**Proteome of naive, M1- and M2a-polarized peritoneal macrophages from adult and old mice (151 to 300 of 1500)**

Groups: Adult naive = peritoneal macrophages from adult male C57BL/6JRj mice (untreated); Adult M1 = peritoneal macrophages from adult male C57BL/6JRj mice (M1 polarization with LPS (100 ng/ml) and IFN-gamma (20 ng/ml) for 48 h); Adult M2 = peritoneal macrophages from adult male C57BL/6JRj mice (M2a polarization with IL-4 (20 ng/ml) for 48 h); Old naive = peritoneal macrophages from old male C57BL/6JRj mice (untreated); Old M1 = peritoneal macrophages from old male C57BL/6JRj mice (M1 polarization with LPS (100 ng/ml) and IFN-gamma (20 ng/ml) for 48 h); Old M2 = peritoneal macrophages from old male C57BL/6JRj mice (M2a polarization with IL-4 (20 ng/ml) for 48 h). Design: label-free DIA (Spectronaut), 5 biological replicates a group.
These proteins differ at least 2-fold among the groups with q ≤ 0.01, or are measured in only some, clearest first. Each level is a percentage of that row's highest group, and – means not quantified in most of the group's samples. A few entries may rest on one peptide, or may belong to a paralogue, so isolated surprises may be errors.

  Tspan13 [Q9D8C2]; Adult naive = 48, Adult M1 = 49, Adult M2 = 23, Old naive = 100, Old M1 = 52, Old M2 = 21
  Rbms1 [Q91W59]; Adult naive = 5, Adult M1 = 91, Adult M2 = 100, Old naive = –, Old M1 = 24, Old M2 = 56
  Ndufb10 [Q9DCS9]; Adult naive = 100, Adult M1 = 27, Adult M2 = 55, Old naive = 78, Old M1 = 32, Old M2 = 65
  Arhgap26 [Q6ZQ82]; Adult naive = 8, Adult M1 = 100, Adult M2 = 38, Old naive = 17, Old M1 = 48, Old M2 = 26
  Gsta3 [P30115]; Adult naive = 9, Adult M1 = 82, Adult M2 = 28, Old naive = 54, Old M1 = 100, Old M2 = 31
  Coq3 [Q8BMS4]; Adult naive = 26, Adult M1 = 72, Adult M2 = 52, Old naive = 17, Old M1 = 100, Old M2 = 65
  Csad [Q9DBE0]; Adult naive = 69, Adult M1 = 29, Adult M2 = 100, Old naive = 55, Old M1 = 52, Old M2 = 98
  Sdhc [Q9CZB0]; Adult naive = 97, Adult M1 = 19, Adult M2 = 57, Old naive = 100, Old M1 = 29, Old M2 = 68
  Prkd2 [Q8BZ03]; Adult naive = 100, Adult M1 = –, Adult M2 = 13, Old naive = 47, Old M1 = 13, Old M2 = 12
  Ptpre [P49446]; Adult naive = 44, Adult M1 = 41, Adult M2 = 82, Old naive = 28, Old M1 = 44, Old M2 = 100
  Mcm7 [Q61881]; Adult naive = 54, Adult M1 = 20, Adult M2 = 76, Old naive = 100, Old M1 = 30, Old M2 = 73
  Uqcr10 [Q8R1I1]; Adult naive = 100, Adult M1 = 21, Adult M2 = 48, Old naive = 90, Old M1 = 40, Old M2 = 67
  Clec6a [Q9JKF4]; Adult naive = 100, Adult M1 = 68, Adult M2 = 38, Old naive = 16, Old M1 = 69, Old M2 = 44
  Myo1e [E9Q634]; Adult naive = 32, Adult M1 = 52, Adult M2 = 81, Old naive = 34, Old M1 = 47, Old M2 = 100
  Hspa1l [P16627]; Adult naive = 22, Adult M1 = 100, Adult M2 = 67, Old naive = 25, Old M1 = 49, Old M2 = 18
  Tcn2 [O88968]; Adult naive = 19, Adult M1 = 100, Adult M2 = –, Old naive = 24, Old M1 = –, Old M2 = 6
  Abl1/Abl2 [P00520]; Adult naive = 57, Adult M1 = 11, Adult M2 = 60, Old naive = 75, Old M1 = 40, Old M2 = 100
  Bhmt [O35490]; Adult naive = 47, Adult M1 = –, Adult M2 = –, Old naive = 100, Old M1 = 10, Old M2 = –
  Pwwp2a [Q69Z61]; Adult naive = 37, Adult M1 = 14, Adult M2 = 21, Old naive = 100, Old M1 = 26, Old M2 = 24
  Marcksl1 [P28667]; Adult naive = 73, Adult M1 = 94, Adult M2 = 19, Old naive = 37, Old M1 = 100, Old M2 = 20
  Rcn3 [Q8BH97]; Adult naive = 11, Adult M1 = –, Adult M2 = 89, Old naive = 40, Old M1 = 100, Old M2 = 61
  Asns [Q61024]; Adult naive = 25, Adult M1 = 40, Adult M2 = 55, Old naive = 13, Old M1 = 50, Old M2 = 100
  Abcc1 [O35379]; Adult naive = 45, Adult M1 = 92, Adult M2 = 50, Old naive = 23, Old M1 = 100, Old M2 = 61
  Cpsf1 [Q9EPU4]; Adult naive = 34, Adult M1 = 100, Adult M2 = 27, Old naive = 23, Old M1 = 19, Old M2 = 23
  Mpeg1 [A1L314]; Adult naive = 62, Adult M1 = 72, Adult M2 = 25, Old naive = 29, Old M1 = 100, Old M2 = 27
  Slfn5 [Q8CBA2]; Adult naive = 49, Adult M1 = 98, Adult M2 = 26, Old naive = 57, Old M1 = 100, Old M2 = 23
  Xpot [Q9CRT8]; Adult naive = 91, Adult M1 = 27, Adult M2 = 83, Old naive = 80, Old M1 = 63, Old M2 = 100
  Slc12a4 [Q9JIS8]; Adult naive = 25, Adult M1 = 52, Adult M2 = 70, Old naive = 14, Old M1 = 43, Old M2 = 100
  Glipr2 [Q9CYL5]; Adult naive = 33, Adult M1 = 100, Adult M2 = 21, Old naive = 24, Old M1 = 80, Old M2 = 20
  Fth1 [P09528]; Adult naive = 25, Adult M1 = 81, Adult M2 = 24, Old naive = 30, Old M1 = 100, Old M2 = 39
  Mertk [Q60805]; Adult naive = 20, Adult M1 = 99, Adult M2 = 100, Old naive = 23, Old M1 = 63, Old M2 = 97
  Ndufa13 [Q9ERS2]; Adult naive = 79, Adult M1 = 34, Adult M2 = 100, Old naive = 87, Old M1 = 24, Old M2 = 69
  Rpl7 [P14148]; Adult naive = 100, Adult M1 = 31, Adult M2 = 55, Old naive = 35, Old M1 = 24, Old M2 = 44
  Lair1 [Q8BG84]; Adult naive = –, Adult M1 = 20, Adult M2 = 100, Old naive = –, Old M1 = 40, Old M2 = 76
  Slc16a1 [P53986]; Adult naive = 52, Adult M1 = 65, Adult M2 = 95, Old naive = 25, Old M1 = 100, Old M2 = 84
  Col1a2 [Q01149]; Adult naive = 47, Adult M1 = –, Adult M2 = 12, Old naive = 100, Old M1 = –, Old M2 = 11
  Hps5 [P59438]; Adult naive = 74, Adult M1 = 31, Adult M2 = 91, Old naive = 80, Old M1 = 62, Old M2 = 100
  Slc31a2 [Q9CPU9]; Adult naive = –, Adult M1 = 92, Adult M2 = 42, Old naive = 24, Old M1 = 100, Old M2 = 35
  Pid1 [Q3UBG2]; Adult naive = 100, Adult M1 = 62, Adult M2 = 19, Old naive = 40, Old M1 = 33, Old M2 = 25
  Itm2b [O89051]; Adult naive = 100, Adult M1 = 23, Adult M2 = 58, Old naive = 65, Old M1 = 92, Old M2 = 68
  Gramd1a [Q8VEF1]; Adult naive = 8, Adult M1 = 100, Adult M2 = 22, Old naive = 13, Old M1 = 37, Old M2 = 15
  Pdcd1lg2 [Q9WUL5]; Adult naive = –, Adult M1 = –, Adult M2 = 95, Old naive = 11, Old M1 = –, Old M2 = 100
  Atg4b [Q8BGE6]; Adult naive = 16, Adult M1 = 100, Adult M2 = 11, Old naive = 21, Old M1 = 14, Old M2 = 14
  Hnrnpm [Q9D0E1]; Adult naive = 95, Adult M1 = 30, Adult M2 = 39, Old naive = 100, Old M1 = 25, Old M2 = 36
  Dhrs3 [O88876]; Adult naive = 100, Adult M1 = –, Adult M2 = 57, Old naive = 70, Old M1 = 12, Old M2 = 87
  Mthfd2 [P18155]; Adult naive = 41, Adult M1 = 68, Adult M2 = 99, Old naive = 24, Old M1 = 77, Old M2 = 100
  H1-5 [P43276]; Adult naive = 100, Adult M1 = 32, Adult M2 = 34, Old naive = 43, Old M1 = 33, Old M2 = 21
  Foxp1 [P58462]; Adult naive = 26, Adult M1 = 100, Adult M2 = 20, Old naive = 51, Old M1 = –, Old M2 = 14
  Tpi1 [P17751]; Adult naive = 35, Adult M1 = 100, Adult M2 = 33, Old naive = 35, Old M1 = 100, Old M2 = 26
  Rcor1 [Q8CFE3]; Adult naive = 100, Adult M1 = –, Adult M2 = 25, Old naive = –, Old M1 = 25, Old M2 = 7
  Tbc1d17 [Q8BYH7]; Adult naive = 100, Adult M1 = 32, Adult M2 = 77, Old naive = 71, Old M1 = 43, Old M2 = 77
  Anpep [P97449]; Adult naive = 36, Adult M1 = 31, Adult M2 = 100, Old naive = 39, Old M1 = 35, Old M2 = 95
  Rap1a [P62835]; Adult naive = 20, Adult M1 = 65, Adult M2 = 100, Old naive = 77, Old M1 = 68, Old M2 = 52
  Cpne2 [P59108]; Adult naive = 37, Adult M1 = 90, Adult M2 = 47, Old naive = 33, Old M1 = 100, Old M2 = 53
  Grn [P28798]; Adult naive = 24, Adult M1 = 100, Adult M2 = 31, Old naive = 38, Old M1 = 29, Old M2 = 32
  Ptpn18 [Q61152]; Adult naive = 76, Adult M1 = 80, Adult M2 = 35, Old naive = 100, Old M1 = 93, Old M2 = 27
  Ccdc124 [Q9D8X2]; Adult naive = 50, Adult M1 = –, Adult M2 = 100, Old naive = 23, Old M1 = –, Old M2 = 96
  Eif2ak2 [Q03963]; Adult naive = 37, Adult M1 = 78, Adult M2 = 37, Old naive = 32, Old M1 = 100, Old M2 = 38
  Nt5c3a [Q9D020]; Adult naive = 35, Adult M1 = 100, Adult M2 = 38, Old naive = 53, Old M1 = 95, Old M2 = 39
  S100a6 [P14069]; Adult naive = 91, Adult M1 = 21, Adult M2 = 41, Old naive = 100, Old M1 = 45, Old M2 = 65
  Sypl1 [O09117]; Adult naive = 100, Adult M1 = 42, Adult M2 = 43, Old naive = 41, Old M1 = 51, Old M2 = 35
  Lgals9 [O08573]; Adult naive = 100, Adult M1 = 20, Adult M2 = 99, Old naive = 75, Old M1 = 22, Old M2 = 64
  Pnp [P23492]; Adult naive = 35, Adult M1 = 100, Adult M2 = 41, Old naive = 37, Old M1 = 90, Old M2 = 33
  Daglb [Q91WC9]; Adult naive = 51, Adult M1 = 25, Adult M2 = 69, Old naive = 35, Old M1 = 30, Old M2 = 100
  Camkk2 [Q8C078]; Adult naive = 70, Adult M1 = 25, Adult M2 = 100, Old naive = 68, Old M1 = 69, Old M2 = 100
  Cd9 [P40240]; Adult naive = 100, Adult M1 = 84, Adult M2 = 67, Old naive = 18, Old M1 = 46, Old M2 = 41
  Mrpl38 [Q8K2M0]; Adult naive = 79, Adult M1 = 28, Adult M2 = 100, Old naive = 100, Old M1 = 38, Old M2 = 88
  Enpp4 [Q8BTJ4]; Adult naive = 36, Adult M1 = 100, Adult M2 = 23, Old naive = 44, Old M1 = 95, Old M2 = 67
  Rnf213 [E9Q555]; Adult naive = 43, Adult M1 = 99, Adult M2 = 51, Old naive = 40, Old M1 = 100, Old M2 = 43
  Ubap2l [Q80X50]; Adult naive = 34, Adult M1 = 100, Adult M2 = 48, Old naive = 25, Old M1 = 39, Old M2 = 42
  Tap2 [P36371]; Adult naive = 34, Adult M1 = 100, Adult M2 = 42, Old naive = 65, Old M1 = 93, Old M2 = 36
  Urod [P70697]; Adult naive = 93, Adult M1 = 27, Adult M2 = 79, Old naive = 100, Old M1 = 34, Old M2 = 88
  Slc7a8 [Q9QXW9]; Adult naive = 57, Adult M1 = 93, Adult M2 = 68, Old naive = 14, Old M1 = 100, Old M2 = 67
  Selenow [P63300]; Adult naive = 45, Adult M1 = 11, Adult M2 = 32, Old naive = 100, Old M1 = 59, Old M2 = 19
  Mpst [Q99J99]; Adult naive = 68, Adult M1 = 24, Adult M2 = 79, Old naive = 100, Old M1 = 35, Old M2 = 56
  Smap2 [Q7TN29]; Adult naive = 59, Adult M1 = 39, Adult M2 = 90, Old naive = 77, Old M1 = 34, Old M2 = 100
  Il16 [O54824]; Adult naive = 46, Adult M1 = 47, Adult M2 = 27, Old naive = 100, Old M1 = 48, Old M2 = 29
  Prdx1 [P35700]; Adult naive = 75, Adult M1 = 100, Adult M2 = 20, Old naive = 54, Old M1 = 75, Old M2 = 20
  Cog2 [Q921L5]; Adult naive = 28, Adult M1 = 100, Adult M2 = 38, Old naive = 25, Old M1 = 37, Old M2 = 39
  Sqstm1 [Q64337]; Adult naive = 31, Adult M1 = 58, Adult M2 = 22, Old naive = 34, Old M1 = 100, Old M2 = 41
  Il1b [P10749]; Adult naive = 30, Adult M1 = 100, Adult M2 = –, Old naive = –, Old M1 = 97, Old M2 = –
  Irgm1 [Q60766]; Adult naive = 32, Adult M1 = 100, Adult M2 = 49, Old naive = 42, Old M1 = 93, Old M2 = 33
  Map4 [P27546]; Adult naive = 49, Adult M1 = 100, Adult M2 = 48, Old naive = 39, Old M1 = 83, Old M2 = 55
  Aldh1l1 [Q8R0Y6]; Adult naive = 36, Adult M1 = 43, Adult M2 = 92, Old naive = 34, Old M1 = 51, Old M2 = 100
  Arpc3 [Q9JM76]; Adult naive = 100, Adult M1 = 22, Adult M2 = 22, Old naive = 43, Old M1 = 26, Old M2 = 28
  Ddx31 [Q6NZQ2]; Adult naive = 94, Adult M1 = –, Adult M2 = 79, Old naive = 100, Old M1 = 19, Old M2 = 96
  Nhp2 [Q9CRB2]; Adult naive = 65, Adult M1 = 43, Adult M2 = 10, Old naive = 100, Old M1 = 50, Old M2 = 38
  Npm3 [Q9CPP0]; Adult naive = 100, Adult M1 = –, Adult M2 = 32, Old naive = 72, Old M1 = 31, Old M2 = 36
  Plcb1 [Q9Z1B3]; Adult naive = 23, Adult M1 = 100, Adult M2 = 14, Old naive = 23, Old M1 = 21, Old M2 = 17
  Atg101 [Q9D8Z6]; Adult naive = 74, Adult M1 = 7, Adult M2 = 65, Old naive = 82, Old M1 = 99, Old M2 = 100
  Fam234a [Q8C0Z1]; Adult naive = 100, Adult M1 = –, Adult M2 = 49, Old naive = 73, Old M1 = 26, Old M2 = 62
  Fubp1 [Q91WJ8]; Adult naive = 100, Adult M1 = 36, Adult M2 = 37, Old naive = 78, Old M1 = 40, Old M2 = 49
  Kif15 [Q6P9L6]; Adult naive = 20, Adult M1 = 37, Adult M2 = 68, Old naive = 24, Old M1 = 53, Old M2 = 100
  Il2rg [P34902]; Adult naive = 89, Adult M1 = 29, Adult M2 = 97, Old naive = 100, Old M1 = 93, Old M2 = 76
  Pkm [P52480]; Adult naive = 35, Adult M1 = 100, Adult M2 = 35, Old naive = 38, Old M1 = 83, Old M2 = 31
  Oxnad1 [Q8VE38]; Adult naive = 72, Adult M1 = –, Adult M2 = 84, Old naive = 87, Old M1 = 21, Old M2 = 100
  Rabggtb [P53612]; Adult naive = 25, Adult M1 = 100, Adult M2 = 67, Old naive = 41, Old M1 = 75, Old M2 = 59
  Ctss [O70370]; Adult naive = 24, Adult M1 = 100, Adult M2 = 93, Old naive = 28, Old M1 = 38, Old M2 = 54
  Acot1 [O55137]; Adult naive = 30, Adult M1 = 44, Adult M2 = 64, Old naive = 100, Old M1 = 67, Old M2 = 69
  Itgav [P43406]; Adult naive = 49, Adult M1 = 39, Adult M2 = 89, Old naive = 39, Old M1 = 50, Old M2 = 100
  Slc27a4 [Q91VE0]; Adult naive = 24, Adult M1 = 100, Adult M2 = 37, Old naive = 18, Old M1 = 53, Old M2 = 24
  Ndufa8 [Q9DCJ5]; Adult naive = 58, Adult M1 = 31, Adult M2 = 80, Old naive = 95, Old M1 = 30, Old M2 = 100
  Enpp1 [P06802]; Adult naive = 34, Adult M1 = –, Adult M2 = 100, Old naive = 45, Old M1 = 21, Old M2 = 83
  Mrps22 [Q9CXW2]; Adult naive = 42, Adult M1 = –, Adult M2 = 100, Old naive = 74, Old M1 = 46, Old M2 = 87
  Gimap1 [P70224]; Adult naive = 32, Adult M1 = –, Adult M2 = 16, Old naive = 100, Old M1 = 39, Old M2 = 10
  Fam20c [Q5MJS3]; Adult naive = 27, Adult M1 = –, Adult M2 = 100, Old naive = 18, Old M1 = –, Old M2 = 86
  Reep3 [Q99KK1]; Adult naive = 22, Adult M1 = 100, Adult M2 = 32, Old naive = 66, Old M1 = 81, Old M2 = 34
  Pam16 [Q9CQV1]; Adult naive = 23, Adult M1 = 100, Adult M2 = 97, Old naive = 35, Old M1 = 89, Old M2 = 93
  Dynlt3 [P56387]; Adult naive = 33, Adult M1 = –, Adult M2 = 60, Old naive = 27, Old M1 = 29, Old M2 = 100
  Cd63 [P41731]; Adult naive = 40, Adult M1 = 51, Adult M2 = 99, Old naive = 22, Old M1 = 74, Old M2 = 100
  Scaf8 [Q6DID3]; Adult naive = 100, Adult M1 = 27, Adult M2 = 54, Old naive = 62, Old M1 = 77, Old M2 = 77
  Creb1 [Q01147]; Adult naive = 53, Adult M1 = 26, Adult M2 = 26, Old naive = 100, Old M1 = 28, Old M2 = 26
  Clec10a [P49300]; Adult naive = 35, Adult M1 = 26, Adult M2 = 97, Old naive = 44, Old M1 = 24, Old M2 = 100
  Slc3a2 [P10852]; Adult naive = 46, Adult M1 = 100, Adult M2 = 46, Old naive = 30, Old M1 = 80, Old M2 = 50
  Sh3bgrl3 [Q91VW3]; Adult naive = 28, Adult M1 = 100, Adult M2 = 21, Old naive = 46, Old M1 = 23, Old M2 = 25
  Tapbp [Q9R233]; Adult naive = 35, Adult M1 = 100, Adult M2 = 48, Old naive = 44, Old M1 = 96, Old M2 = 31
  Irak3 [Q8K4B2]; Adult naive = 96, Adult M1 = 64, Adult M2 = 28, Old naive = 68, Old M1 = 100, Old M2 = 35
  F10 [O88947]; Adult naive = 14, Adult M1 = 100, Adult M2 = 27, Old naive = 20, Old M1 = 13, Old M2 = 21
  C1qb [P14106]; Adult naive = 26, Adult M1 = 20, Adult M2 = 85, Old naive = 55, Old M1 = 31, Old M2 = 100
  Hk3 [Q3TRM8]; Adult naive = 41, Adult M1 = 78, Adult M2 = 65, Old naive = 34, Old M1 = 100, Old M2 = 61
  Dok3 [Q9QZK7]; Adult naive = 89, Adult M1 = 44, Adult M2 = 25, Old naive = 100, Old M1 = 49, Old M2 = 40
  Plpp1 [Q61469]; Adult naive = 20, Adult M1 = 100, Adult M2 = 40, Old naive = –, Old M1 = 66, Old M2 = 41
  Sec61a1 [P61620]; Adult naive = 100, Adult M1 = 34, Adult M2 = 20, Old naive = 41, Old M1 = 26, Old M2 = 44
  H2ac21 [Q64522]; Adult naive = –, Adult M1 = –, Adult M2 = 8, Old naive = 27, Old M1 = 100, Old M2 = –
  Arpc5 [Q9CPW4]; Adult naive = 100, Adult M1 = 38, Adult M2 = 19, Old naive = 29, Old M1 = 30, Old M2 = 27
  U2af1 [Q9D883]; Adult naive = 66, Adult M1 = 27, Adult M2 = 31, Old naive = 100, Old M1 = 31, Old M2 = 33
  Dennd1a [Q8K382]; Adult naive = 6, Adult M1 = 100, Adult M2 = 11, Old naive = 31, Old M1 = 27, Old M2 = 9
  Klra2 [Q60660]; Adult naive = 65, Adult M1 = 38, Adult M2 = 9, Old naive = 84, Old M1 = 100, Old M2 = 25
  Padi4 [Q9Z183]; Adult naive = 73, Adult M1 = 100, Adult M2 = 25, Old naive = 62, Old M1 = 64, Old M2 = 53
  Mrps5 [Q99N87]; Adult naive = 63, Adult M1 = –, Adult M2 = 90, Old naive = 100, Old M1 = 32, Old M2 = 97
  Marcks [P26645]; Adult naive = 88, Adult M1 = 64, Adult M2 = 73, Old naive = 20, Old M1 = 62, Old M2 = 100
  Txn [P10639]; Adult naive = 29, Adult M1 = 100, Adult M2 = 44, Old naive = 30, Old M1 = 97, Old M2 = 44
  Cherp [Q8CGZ0]; Adult naive = 25, Adult M1 = 100, Adult M2 = 34, Old naive = 20, Old M1 = 25, Old M2 = 24
  Znf22 [Q9ERU3]; Adult naive = 99, Adult M1 = –, Adult M2 = 19, Old naive = 100, Old M1 = 23, Old M2 = 27
  Litaf [Q9JLJ0]; Adult naive = 25, Adult M1 = 100, Adult M2 = 96, Old naive = –, Old M1 = 73, Old M2 = 56
  mt-Nd3 [P03899]; Adult naive = 69, Adult M1 = –, Adult M2 = 20, Old naive = 100, Old M1 = –, Old M2 = 39
  Dhx58 [Q99J87]; Adult naive = 54, Adult M1 = 84, Adult M2 = 30, Old naive = 44, Old M1 = 100, Old M2 = 31
  Vkorc1l1 [Q6TEK5]; Adult naive = 100, Adult M1 = 24, Adult M2 = 33, Old naive = 32, Old M1 = 31, Old M2 = 37
  Elovl1 [Q9JLJ5]; Adult naive = 31, Adult M1 = 42, Adult M2 = 100, Old naive = 24, Old M1 = 45, Old M2 = 58
  Surf1 [P09925]; Adult naive = 22, Adult M1 = –, Adult M2 = 53, Old naive = 29, Old M1 = 100, Old M2 = 43
  Emilin3 [P59900]; Adult naive = 86, Adult M1 = 15, Adult M2 = 47, Old naive = 72, Old M1 = 100, Old M2 = 87
  Saal1 [Q9D2C2]; Adult naive = 26, Adult M1 = 100, Adult M2 = 21, Old naive = 36, Old M1 = 27, Old M2 = 28
  Rel [P15307]; Adult naive = 67, Adult M1 = 35, Adult M2 = 85, Old naive = 100, Old M1 = 59, Old M2 = 92
  Rab3il1 [Q8VDV3]; Adult naive = 17, Adult M1 = 53, Adult M2 = 100, Old naive = 16, Old M1 = 12, Old M2 = 94
  Fgr [P14234]; Adult naive = 64, Adult M1 = 36, Adult M2 = 100, Old naive = 52, Old M1 = 34, Old M2 = 81
  Skap2 [Q3UND0]; Adult naive = 67, Adult M1 = 89, Adult M2 = 50, Old naive = 36, Old M1 = 100, Old M2 = 45
  Psme4 [Q5SSW2]; Adult naive = 31, Adult M1 = 100, Adult M2 = 64, Old naive = 25, Old M1 = 52, Old M2 = 52
  C4b [P01029]; Adult naive = 89, Adult M1 = 36, Adult M2 = 78, Old naive = 100, Old M1 = 44, Old M2 = 66
  Vps33b [P59016]; Adult naive = 100, Adult M1 = 28, Adult M2 = 26, Old naive = 30, Old M1 = 18, Old M2 = 37
  Tmem126a [Q9D8Y1]; Adult naive = 60, Adult M1 = –, Adult M2 = 18, Old naive = 100, Old M1 = 12, Old M2 = 36